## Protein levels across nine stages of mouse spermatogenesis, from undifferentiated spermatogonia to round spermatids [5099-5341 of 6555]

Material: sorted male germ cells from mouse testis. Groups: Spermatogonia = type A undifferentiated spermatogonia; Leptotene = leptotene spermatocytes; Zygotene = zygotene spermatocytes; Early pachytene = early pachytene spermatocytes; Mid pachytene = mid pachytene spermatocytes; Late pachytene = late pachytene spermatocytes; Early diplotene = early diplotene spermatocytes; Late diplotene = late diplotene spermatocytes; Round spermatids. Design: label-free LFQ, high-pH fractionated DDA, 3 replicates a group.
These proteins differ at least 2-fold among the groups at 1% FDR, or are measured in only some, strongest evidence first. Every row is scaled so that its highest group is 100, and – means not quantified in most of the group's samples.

gene	protein id	protein	Spermatogonia	Leptotene	Zygotene	Early pachytene	Mid pachytene	Late pachytene	Early diplotene	Late diplotene	Round spermatids
Atp6v1h	Q8BVE3	V-type proton ATPase subunit H	49	73	83	73	100	88	93	75	71
Atp5f1e	P56382	ATP synthase F(1) complex subunit epsilon, mitochondrial	60	71	80	27	52	80	100	80	69
Washc3	Q9CR27	WASH complex subunit 3	39	28	43	45	100	82	77	60	76
Pfkfb2	P70265	6-phosphofructo-2-kinase/fructose-2,6-bisphosphatase 2	–	100	20	15	14	8	–	–	–
Rnf138	Q9CQE0	E3 ubiquitin-protein ligase RNF138	48	35	23	53	98	100	52	23	47
Ccdc122	Q8BVN0	Coiled-coil domain-containing protein 122	–	55	86	100	22	–	–	–	–
Ctu2	Q3U308	Cytoplasmic tRNA 2-thiolation protein 2	75	100	41	47	42	52	59	48	64
Kgd4	Q9CQX8	Alpha-ketoglutarate dehydrogenase component 4	85	74	100	98	81	53	51	46	51
Prkd2	Q8BZ03	Serine/threonine-protein kinase D2	93	100	22	15	8	–	–	–	–
Gla	P51569	Alpha-galactosidase A	100	52	25	98	53	15	25	19	24
Naa16	Q9DBB4	N-alpha-acetyltransferase 16, NatA auxiliary subunit	100	98	55	60	57	49	37	34	41
Pofut2	Q8VHI3	GDP-fucose protein O-fucosyltransferase 2	91	30	66	73	59	46	79	77	100
Appl1	Q8K3H0	DCC-interacting protein 13-alpha	49	71	80	77	100	87	70	68	85
Stim1	P70302	Stromal interaction molecule 1	47	60	94	93	62	83	93	100	89
Ppip5k2	Q6ZQB6	Inositol hexakisphosphate and diphosphoinositol-pentakisphosphate kinase 2	35	98	100	70	62	70	75	74	90
Cenph	Q9QYM8	Centromere protein H	26	100	84	86	36	22	17	36	31
Znf746	Q3U133	Zinc finger protein 746	27	23	69	100	90	62	66	88	53
N4bp1	Q6A037	NEDD4-binding protein 1	61	58	56	76	100	92	69	45	48
Pip4k2a	O70172	Phosphatidylinositol 5-phosphate 4-kinase type-2 alpha	100	–	–	–	–	–	–	6	–
Efcab14	Q8BGQ6	EF-hand calcium-binding domain-containing protein 14	–	–	27	32	35	59	78	100	64
Glipr1l2	Q9CQ35	GLIPR1-like protein 2	–	–	5	36	16	56	38	56	100
Acd	Q5EE38	Adrenocortical dysplasia protein	37	49	54	63	78	89	67	72	100
Pitpna	P53810	Phosphatidylinositol transfer protein alpha isoform	76	73	63	45	74	86	98	90	100
Pdcl	Q9DBX2	Phosducin-like protein	100	28	45	43	23	40	23	35	39
Abi2	P62484	Abl interactor 2	51	100	89	50	35	33	27	13	20
Alg13	Q9D8C3	UDP-N-acetylglucosamine transferase subunit ALG13	77	75	55	31	–	–	–	66	100
Bcl2l1	Q64373	Bcl-2-like protein 1	37	74	84	70	65	31	87	100	65
Gng5	Q80SZ7	Guanine nucleotide-binding protein G(I)/G(S)/G(O) subunit gamma-5	6	13	8	18	100	11	52	50	42
Mecr	Q9DCS3	Enoyl-[acyl-carrier-protein] reductase, mitochondrial	36	64	100	81	50	68	73	93	74
Ajuba	Q91XC0	LIM domain-containing protein ajuba	100	51	16	–	18	–	–	29	–
Phactr4	Q501J7	Phosphatase and actin regulator 4	70	100	92	69	74	66	66	44	52
Vps36	Q91XD6	Vacuolar protein-sorting-associated protein 36	46	100	95	82	83	78	79	65	69
Npepl1	Q6NSR8	Probable aminopeptidase NPEPL1	100	44	39	53	58	54	50	42	44
Alkbh3	Q8K1E6	Alpha-ketoglutarate-dependent dioxygenase alkB homolog 3	41	36	36	24	18	45	49	82	100
Gnb1	P62874	Guanine nucleotide-binding protein G(I)/G(S)/G(T) subunit beta-1	74	63	81	63	100	77	41	57	57
Pot1	Q91WC1	Protection of telomeres protein 1	100	37	54	39	59	45	35	28	31
Usp38	Q8BW70	Ubiquitin carboxyl-terminal hydrolase 38	100	30	26	24	70	43	98	57	86
Iah1	Q9DB29	Isoamyl acetate-hydrolyzing esterase 1 homolog	56	100	80	68	54	52	42	52	60
Yap1	P46938	Transcriptional coactivator YAP1	100	63	52	50	38	41	34	34	36
Gpt2	Q8BGT5	Alanine aminotransferase 2	36	16	31	13	26	–	100	–	41
Eral1	Q9CZU4	GTPase Era, mitochondrial	100	37	59	69	52	46	41	25	18
Plekho2	Q8K124	Pleckstrin homology domain-containing family O member 2	100	8	–	–	–	–	–	–	–
Med20	Q9R0X0	Mediator of RNA polymerase II transcription subunit 20	53	47	46	43	82	100	89	87	83
Rps19	Q9CZX8	Small ribosomal subunit protein eS19	100	72	47	46	73	56	63	77	66
Tg	O08710	Thyroglobulin	–	–	–	–	–	28	48	72	100
Zrsr2	Q62377	U2 small nuclear ribonucleoprotein auxiliary factor 35 kDa subunit-related protein 2	99	51	100	71	43	41	34	37	26
Ap3s1	Q9DCR2	AP-3 complex subunit sigma-1	39	60	100	79	75	81	69	64	73
Rack1	P68040	Small ribosomal subunit protein RACK1	100	81	52	48	80	71	68	69	72
Chtf8	P0CG15	Chromosome transmission fidelity protein 8 homolog	100	28	39	21	–	–	–	–	–
Brpf1	B2RRD7	Peregrin	84	100	65	56	32	25	40	42	35
Rtf1	A2AQ19	RNA polymerase-associated protein RTF1 homolog	74	100	51	47	49	60	55	55	55
Cdk12	Q14AX6	Cyclin-dependent kinase 12	53	47	59	64	75	100	89	71	72
Prkacb	P68181	cAMP-dependent protein kinase catalytic subunit beta	54	100	48	31	–	–	–	–	–
Coa5	Q99M07	Cytochrome c oxidase assembly factor 5	36	26	50	29	39	100	37	34	38
Prkn	Q9WVS6	E3 ubiquitin-protein ligase parkin	–	–	–	–	24	63	64	75	100
Ppp2cb	P62715	Serine/threonine-protein phosphatase 2A catalytic subunit beta isoform	100	72	60	47	58	66	62	70	67
Eaf2	Q91ZD6	ELL-associated factor 2	–	100	69	14	–	–	–	–	–
Fastkd2	Q922E6	FAST kinase domain-containing protein 2, mitochondrial	64	35	77	89	69	80	100	62	62
Rnf146	Q9CZW6	E3 ubiquitin-protein ligase RNF146	–	–	–	29	86	100	85	93	76
Ubl3	Q9Z2M6	Ubiquitin-like protein 3	–	38	39	37	59	58	93	100	85
Sdhaf2	Q8C6I2	Succinate dehydrogenase assembly factor 2, mitochondrial	69	66	83	100	51	47	39	48	38
Gng10	Q9CXP8	Guanine nucleotide-binding protein G(I)/G(S)/G(O) subunit gamma-10	100	–	–	–	24	80	97	86	33
Upp1	P52624	Uridine phosphorylase 1	100	35	37	18	–	–	–	34	39
Zbtb44	Q8R0A2	Zinc finger and BTB domain-containing protein 44	18	13	26	45	45	39	50	100	41
Nrde2	Q80XC6	Nuclear exosome regulator NRDE2	100	36	52	50	27	46	32	30	27
Mmadhc	Q99LS1	Cobalamin trafficking protein CblD	22	–	–	–	100	93	62	56	66
Kiaa0513	Q8R0A7	Uncharacterized protein KIAA0513	–	100	52	22	–	–	–	–	–
Cdc37l1	Q9CZP7	Hsp90 co-chaperone Cdc37-like 1	70	63	59	48	25	83	72	54	100
Stx8	O88983	Syntaxin-8	47	29	61	79	79	68	78	100	97
Srprb	P47758	Signal recognition particle receptor subunit beta	51	46	67	81	70	64	63	100	67
Med24	Q99K74	Mediator of RNA polymerase II transcription subunit 24	86	84	58	78	93	100	78	43	57
Twnk	Q8CIW5	Twinkle mtDNA helicase	45	23	57	100	35	15	–	–	27
Eif5a	P63242	Eukaryotic translation initiation factor 5A-1	50	75	44	59	81	80	70	87	100
Marf1	Q8BJ34	Meiosis regulator and mRNA stability factor 1	100	57	26	38	58	70	54	69	31
Ccnh	Q61458	Cyclin-H	48	47	58	59	89	90	86	100	89
Glipr2	Q9CYL5	Golgi-associated plant pathogenesis-related protein 1	100	–	99	87	40	–	–	–	25
Bag4	Q8CI61	BAG family molecular chaperone regulator 4	76	95	100	80	56	46	44	44	54
Fis1	Q9CQ92	Mitochondrial fission 1 protein	66	50	69	54	52	50	46	100	95
Mrpl40	Q9Z2Q5	Large ribosomal subunit protein mL40	100	80	68	57	48	47	45	48	39
Denr	Q9CQJ6	Density-regulated protein	100	64	55	43	34	21	39	46	65
Map4k5	Q8BPM2	Mitogen-activated protein kinase kinase kinase kinase 5	70	94	59	34	54	72	81	100	91
Terf2	O35144	Telomeric repeat-binding factor 2	35	70	100	87	57	47	70	52	41
Nek7	Q9ES74	Serine/threonine-protein kinase Nek7	37	100	64	47	6	6	39	–	7
Rcor3	Q6PGA0	REST corepressor 3	17	45	–	42	43	69	65	100	71
Cryz	P47199	Quinone oxidoreductase	100	49	44	34	48	57	51	56	62
Nrk	Q9R0G8	Nik-related protein kinase	100	9	14	36	8	4	55	74	60
Usp25	P57080	Ubiquitin carboxyl-terminal hydrolase 25	–	–	–	–	21	17	–	29	100
Brwd3	A2AHJ4	Bromodomain and WD repeat-containing protein 3	30	24	31	–	63	73	86	100	73
Homer2	Q9QWW1	Homer protein homolog 2	100	85	27	25	–	–	–	–	–
Coa7	Q921H9	Cytochrome c oxidase assembly factor 7	100	55	72	55	32	37	40	53	36
Fuca1	Q99LJ1	Tissue alpha-L-fucosidase	53	37	83	100	49	48	50	56	55
Wars1	P32921	Tryptophan--tRNA ligase, cytoplasmic	72	49	69	67	97	86	82	91	100
Atp13a1	Q9EPE9	Endoplasmic reticulum transmembrane helix translocase	65	49	100	98	90	84	84	92	74
Nsun6	Q7TS68	tRNA (cytosine(72)-C(5))-methyltransferase NSUN6	81	100	70	53	80	85	32	31	39
Bag6	Q9Z1R2	Large proline-rich protein BAG6	100	67	47	50	59	52	64	59	71
Med13	Q5SWW4	Mediator of RNA polymerase II transcription subunit 13	27	19	18	15	77	–	100	13	16
Kif5a	P33175	Kinesin heavy chain isoform 5A	61	100	47	31	10	52	–	–	64
Nubp1	Q9R060	Cytosolic Fe-S cluster assembly factor NUBP1	100	58	47	44	37	63	64	83	97
Fbxo42	Q6PDJ6	F-box only protein 42	100	41	27	29	41	42	51	25	51
Klhl11	Q8CE33	Kelch-like protein 11	100	39	39	46	47	40	20	35	19
Ccdc167	Q9D162	Coiled-coil domain-containing protein 167	57	66	100	60	46	30	25	25	23
Myh7	Q91Z83	Myosin-7	100	61	36	22	19	44	68	74	52
Kif18b	Q6PFD6	Kinesin-like protein KIF18B	77	48	27	24	62	72	52	100	35
Lsm5	P62322	U6 snRNA-associated Sm-like protein LSm5	59	46	71	36	62	100	82	99	57
Sf3a3	Q9D554	Splicing factor 3A subunit 3	59	56	49	64	65	91	85	100	78
Dohh	Q99LN9	Deoxyhypusine hydroxylase	87	100	50	48	57	56	51	49	66
Ndufa2	Q9CQ75	NADH dehydrogenase [ubiquinone] 1 alpha subcomplex subunit 2	34	25	41	51	48	66	89	100	87
Cramp1	Q6PG95	Protein cramped-like	31	100	91	58	61	61	37	44	35
Ciao1	Q99KN2	Probable cytosolic iron-sulfur protein assembly protein CIAO1	74	75	49	46	93	100	95	99	71
Snx6	Q6P8X1	Sorting nexin-6	66	49	44	54	100	91	84	68	78
Mad1l1	Q9WTX8	Mitotic spindle assembly checkpoint protein MAD1	77	56	100	97	88	62	64	67	49
C2cd3	Q52KB6	C2 domain-containing protein 3	17	17	28	42	42	40	100	40	39
Gzmc/Gzmg/Gzme/…	P08882	Granzyme C	100	15	–	–	–	–	–	–	–
Phf5a	P83870	PHD finger-like domain-containing protein 5A	53	37	32	33	91	100	71	95	76
Alg5	Q9DB25	Dolichyl-phosphate beta-glucosyltransferase	75	100	94	80	60	41	26	45	46
Ptprs	B0V2N1	Receptor-type tyrosine-protein phosphatase S	36	26	29	70	92	97	82	100	51
Poc1a	Q8JZX3	POC1 centriolar protein homolog A	42	87	84	84	100	79	63	54	50
Pecr	Q99MZ7	Peroxisomal trans-2-enoyl-CoA reductase	100	27	19	21	–	–	28	14	34
Glyr1	Q922P9	Cytokine-like nuclear factor N-PAC	46	54	71	71	60	57	84	100	64
Nop10	Q9CQS2	H/ACA ribonucleoprotein complex subunit 3	100	98	77	60	47	43	38	36	35
Ldah	Q8BVA5	Lipid droplet-associated hydrolase	22	25	54	65	58	75	61	65	100
Mrpl19	Q9D338	Large ribosomal subunit protein bL19m	100	60	83	97	61	66	62	52	47
Cep20	Q9CZS3	Centrosomal protein 20	–	–	29	72	100	71	44	34	43
Coa6	Q8BGD8	Cytochrome c oxidase assembly factor 6 homolog	67	51	15	13	25	100	45	–	45
Pex6	Q99LC9	Peroxisomal ATPase PEX6	57	83	100	78	54	42	47	52	51
Cd320	Q9Z1P5	CD320 antigen	–	–	39	67	20	25	54	100	88
Gmeb1	Q9JL60	Glucocorticoid modulatory element-binding protein 1	100	76	89	68	50	41	19	–	32
Clk3	O35492	Dual specificity protein kinase CLK3	66	100	60	86	72	66	58	27	61
Lzts2	Q91YU6	Leucine zipper putative tumor suppressor 2	42	–	30	27	56	64	–	100	75
Rpia	P47968	Ribose-5-phosphate isomerase	98	100	76	78	76	46	53	40	46
Asap2	Q7SIG6	Arf-GAP with SH3 domain, ANK repeat and PH domain-containing protein 2	79	78	100	47	34	19	79	50	23
Map3k2	Q61083	Mitogen-activated protein kinase kinase kinase 2	30	71	23	10	–	11	100	–	72
Tgoln1/Tgoln2	Q62313	Trans-Golgi network integral membrane protein 1	28	60	95	–	100	84	95	83	–
Rxylt1	Q8VDX6	Ribitol-5-phosphate xylosyltransferase 1	21	23	84	100	64	61	55	49	44
Rgl2	Q61193	Ral guanine nucleotide dissociation stimulator-like 2	43	100	–	40	23	23	–	22	33
Cwf19l1	Q8CI33	CWF19-like protein 1	66	88	100	79	76	59	56	49	48
Msra	Q9D6Y7	Mitochondrial peptide methionine sulfoxide reductase	42	55	95	100	66	58	53	46	58
Mrpl4	Q9DCU6	Large ribosomal subunit protein uL4m	100	74	50	58	48	43	36	44	40
Klc4	Q9DBS5	Kinesin light chain 4	67	95	100	86	60	62	56	46	58
Glrx2	Q923X4	Glutaredoxin-2, mitochondrial	100	–	15	29	22	33	21	51	–
Tefm	Q5SSK3	Transcription elongation factor, mitochondrial	63	35	64	88	100	79	69	96	51
Cbx8	Q9QXV1	Chromobox protein homolog 8	51	100	13	12	49	52	40	27	28
Eif2b2	Q99LD9	Translation initiation factor eIF2B subunit beta	65	100	60	45	52	59	52	54	50
Mtx1	P47802	Metaxin-1	51	45	70	77	64	85	89	85	100
Cenatac	Q4VA36	Centrosomal AT-AC splicing factor	100	44	24	15	21	24	21	20	28
Golga7	Q91W53	Golgin subfamily A member 7	42	27	96	100	48	68	56	81	38
Polr2i	P60898	DNA-directed RNA polymerase II subunit RPB9	100	50	37	39	82	45	51	66	58
Slc25a35	Q5SWT3	Solute carrier family 25 member 35	100	65	47	49	–	–	–	15	17
Nup35	Q8R4R6	Nucleoporin NUP35	89	73	99	100	65	50	58	51	44
Rab23	P35288	Ras-related protein Rab-23	59	52	50	31	37	51	69	100	74
LRWD1	Q8BUI3	Leucine-rich repeat and WD repeat-containing protein 1	87	95	49	58	92	86	56	85	100
Fam178b	Q24JP3	Protein FAM178B	–	–	18	11	100	16	11	15	28
Gnb4	P29387	Guanine nucleotide-binding protein subunit beta-4	100	65	25	23	–	–	–	–	–
Taf7	Q9R1C0	Transcription initiation factor TFIID subunit 7	100	73	55	44	38	49	44	46	36
Arf1/Arf3	P84078	ADP-ribosylation factor 1	52	51	56	62	89	46	54	90	100
Qrsl1	Q9CZN8	Glutamyl-tRNA(Gln) amidotransferase subunit A, mitochondrial	46	44	61	55	68	78	87	100	46
Nfat5	Q9WV30	Nuclear factor of activated T-cells 5	44	100	63	39	20	–	–	–	–
Plekhh1	Q80TI1	Pleckstrin homology domain-containing family H member 1	100	91	76	70	41	39	69	93	90
Fbxo47	A2A6H3	F-box only protein 47	–	19	100	38	–	–	–	–	–
Fdxacb1	Q3UY23	Ferredoxin-fold anticodon-binding domain-containing protein 1 homolog	100	16	18	21	30	26	25	–	20
Klhdc3	Q8VEM9	Kelch domain-containing protein 3	100	41	27	29	45	48	69	47	59
Sh3bp5l	Q99LH9	SH3 domain-binding protein 5-like	92	100	74	51	51	40	40	37	37
Txnl4a	P83877	Thioredoxin-like protein 4A	100	48	44	50	62	50	51	40	43
Dag1	Q62165	Dystroglycan 1	87	49	38	79	100	87	40	41	29
Cenpi	Q8K1K4	Centromere protein I	18	45	100	66	33	23	34	31	27
Setd6	Q9CWY3	N-lysine methyltransferase SETD6	80	100	67	55	70	38	49	23	32
Wdr77	Q99J09	Methylosome protein WDR77	61	89	54	48	81	100	91	72	84
Abca17	E9PX95	ATP-binding cassette sub-family A member 17	16	47	11	–	52	18	40	74	100
Sephs1	Q8BH69	Selenide, water dikinase 1	100	46	42	50	51	44	52	64	61
Reps2	Q80XA6	RalBP1-associated Eps domain-containing protein 2	46	100	65	28	9	–	–	–	20
Eif4ebp2	P70445	Eukaryotic translation initiation factor 4E-binding protein 2	100	54	49	54	–	12	33	23	12
Txnrd2	Q9JLT4	Thioredoxin reductase 2, mitochondrial	100	89	89	92	50	26	39	51	57
Mfn2	Q80U63	Mitofusin-2	54	100	99	84	50	42	71	94	90
Crtc1	Q68ED7	CREB-regulated transcription coactivator 1	100	94	34	38	41	43	46	38	57
Ap1s1	P61967	AP-1 complex subunit sigma-1A	84	33	75	74	85	86	89	100	88
Ireb2	Q811J3	Iron-responsive element-binding protein 2	43	14	13	23	–	100	64	69	100
Gtf2h3	Q8VD76	General transcription factor IIH subunit 3	42	49	49	54	86	68	100	88	68
Zwint	Q9CQU5	Outer kinetochore KNL1 complex subunit ZWINT	53	38	17	29	40	100	55	55	25
Hook1	Q8BIL5	Protein Hook homolog 1	56	58	83	74	50	57	58	94	100
Vps33a	Q9D2N9	Vacuolar protein sorting-associated protein 33A	100	88	89	64	62	58	49	44	47
Cask	O70589	Peripheral plasma membrane protein CASK	12	50	80	100	86	28	48	36	21
Rps12	P63323	Small ribosomal subunit protein eS12	100	49	37	37	54	95	48	65	70
Rbx1	P62878	E3 ubiquitin-protein ligase RBX1	64	53	42	43	94	72	100	96	71
Ube2q2	Q8K2Z8	Ubiquitin-conjugating enzyme E2 Q2	100	15	20	–	–	–	–	–	–
Clhc1	Q5M6W3	Clathrin heavy chain linker domain-containing protein 1	–	–	–	21	34	100	100	69	57
Map3k20	Q9ESL4	Mitogen-activated protein kinase kinase kinase 20	100	80	38	31	89	82	73	61	41
Kmt2c	Q8BRH4	Histone-lysine N-methyltransferase 2C	53	34	100	32	21	–	–	–	6
Cops8	Q8VBV7	COP9 signalosome complex subunit 8	46	49	40	42	75	66	77	100	79
Csnk1e	Q9JMK2	Casein kinase I isoform epsilon	100	14	–	–	–	–	–	–	–
Fhip2b	Q80YR2	FHF complex subunit HOOK-interacting protein 2B	17	54	20	30	49	58	49	67	100
Rpl5	P47962	Large ribosomal subunit protein uL18	100	72	69	63	60	57	51	50	58
Dpp9	Q8BVG4	Dipeptidyl peptidase 9	99	26	28	22	40	100	62	39	71
Pla2g15	Q8VEB4	Lysosomal phospholipase A and acyltransferase	100	54	22	25	29	27	39	27	29
Ubxn2b	Q0KL01	UBX domain-containing protein 2B	14	–	93	100	25	–	–	–	–
Ykt6	Q9CQW1	Synaptobrevin homolog YKT6	41	83	100	73	88	58	53	86	81
Mre11	Q61216	Double-strand break repair protein MRE11	76	84	100	73	46	45	57	63	76
Apoe	P08226	Apolipoprotein E	100	–	7	–	–	–	–	–	–
Palm	Q9Z0P4	Paralemmin-1	57	70	100	64	18	–	–	–	–
Mrm1	Q99J25	rRNA methyltransferase 1, mitochondrial	25	31	100	19	–	–	–	–	–
Ap4s1	Q9WVL1	AP-4 complex subunit sigma-1	41	63	100	98	65	53	74	46	33
Aptx	Q7TQC5	Aprataxin	45	42	55	56	46	41	46	46	100
Ska1	Q9CPV1	SKA complex subunit 1	80	94	56	28	79	100	92	94	48
Sfn	O70456	14-3-3 protein sigma	100	37	13	21	19	16	15	15	14
Pias1	O88907	E3 SUMO-protein ligase PIAS1	28	27	52	60	88	100	69	70	78
Sod1	P08228	Superoxide dismutase [Cu-Zn]	100	95	91	81	63	48	61	53	60
Ralbp1	Q62172	RalA-binding protein 1	87	100	71	73	70	39	24	28	30
Tmem222	Q8BVA2	Transmembrane protein 222	39	40	50	55	61	43	65	91	100
Vwa8	Q8CC88	von Willebrand factor A domain-containing protein 8	100	92	97	97	78	59	48	60	51
Txn2	P97493	Thioredoxin, mitochondrial	100	34	55	52	49	71	60	69	47
Frs2	Q8C180	Fibroblast growth factor receptor substrate 2	11	100	25	10	38	20	23	18	25
Trerf1	Q8BXJ2	Transcriptional-regulating factor 1	22	69	100	50	62	54	18	14	23
Mrpl47	Q8K2Y7	Large ribosomal subunit protein uL29m	79	64	51	39	75	100	86	62	58
Tmcc3	Q8R310	Transmembrane and coiled-coil domain protein 3	100	–	20	–	–	–	–	30	40
Fip1l1	Q9D824	Pre-mRNA 3'-end-processing factor FIP1	56	63	46	64	67	85	84	88	100
R3hdm4	Q4VBF2	R3H domain-containing protein 4	8	100	66	53	–	–	–	–	–
Lonrf3	Q9D4H7	LON peptidase N-terminal domain and RING finger protein 3	38	43	–	–	100	–	–	75	–
Morn5	Q9DAI9	MORN repeat-containing protein 5	47	–	–	32	32	48	74	77	100
Znf691	Q3TDE8	Zinc finger protein 691	32	32	–	19	39	82	63	68	100
Ctu1	Q99J10	Cytoplasmic tRNA 2-thiolation protein 1	100	51	45	48	58	44	32	34	33
Malt1	Q2TBA3	Mucosa-associated lymphoid tissue lymphoma translocation protein 1 homolog	30	100	35	17	24	26	26	38	32
Slc25a51	Q5HZI9	Mitochondrial nicotinamide adenine dinucleotide transporter SLC25A51	46	42	99	100	60	70	19	58	39
Ndufb8	Q9D6J5	NADH dehydrogenase [ubiquinone] 1 beta subcomplex subunit 8, mitochondrial	72	39	68	90	85	64	76	100	89
Mrps11	Q9DCA2	Small ribosomal subunit protein uS11m	67	76	100	76	56	38	48	53	43
Sap18	O55128	Histone deacetylase complex subunit SAP18	50	54	48	52	75	84	91	100	100
Ctnnbip1	Q9JJN6	Beta-catenin-interacting protein 1	100	56	91	45	39	23	–	–	–
Znf598	Q80YR4	E3 ubiquitin-protein ligase ZNF598	72	100	67	55	73	56	42	36	41
Tmem106b	Q80X71	Transmembrane protein 106B	25	47	91	96	59	58	100	31	43
Ccdc112	A0AUP1	Coiled-coil domain-containing protein 112	41	54	47	41	62	72	100	86	36
Skil	Q60665	Ski-like protein	12	–	80	66	100	85	64	46	51
Cnot4	Q8BT14	CCR4-NOT transcription complex subunit 4	42	52	50	56	75	75	64	65	100
Wfs1	P56695	Wolframin	25	32	35	25	29	86	96	91	100
Tdp1	Q8BJ37	Tyrosyl-DNA phosphodiesterase 1	49	82	60	50	54	64	60	56	100
Ptrh1	Q8BW00	Probable peptidyl-tRNA hydrolase	100	100	60	14	69	40	100	18	74
Sf1	Q64213	Splicing factor 1	90	70	50	48	78	76	75	99	100
Slf2	Q6P9P0	SMC5-SMC6 complex localization factor protein 2	25	100	33	45	20	25	39	41	25
Rps11	P62281	Small ribosomal subunit protein uS17	100	80	48	48	75	71	87	69	76
Pus10	Q9D3U0	tRNA pseudouridine synthase Pus10	49	68	71	70	83	68	84	91	100
Stard7	Q8R1R3	StAR-related lipid transfer protein 7, mitochondrial	41	100	67	91	84	42	37	30	35
Ppp1r37	Q8BKR5	Protein phosphatase 1 regulatory subunit 37	35	41	42	48	57	67	64	99	100
Ube2g1	P62254	Ubiquitin-conjugating enzyme E2 G1	89	56	91	83	84	100	45	48	50
Slc39a10	Q6P5F6	Zinc transporter ZIP10	15	100	44	77	53	21	12	16	40
Ppp1cb	P62141	Serine/threonine-protein phosphatase PP1-beta catalytic subunit	53	53	43	52	100	97	72	79	83
Dmap1	Q9JI44	DNA methyltransferase 1-associated protein 1	79	59	43	80	95	82	86	100	76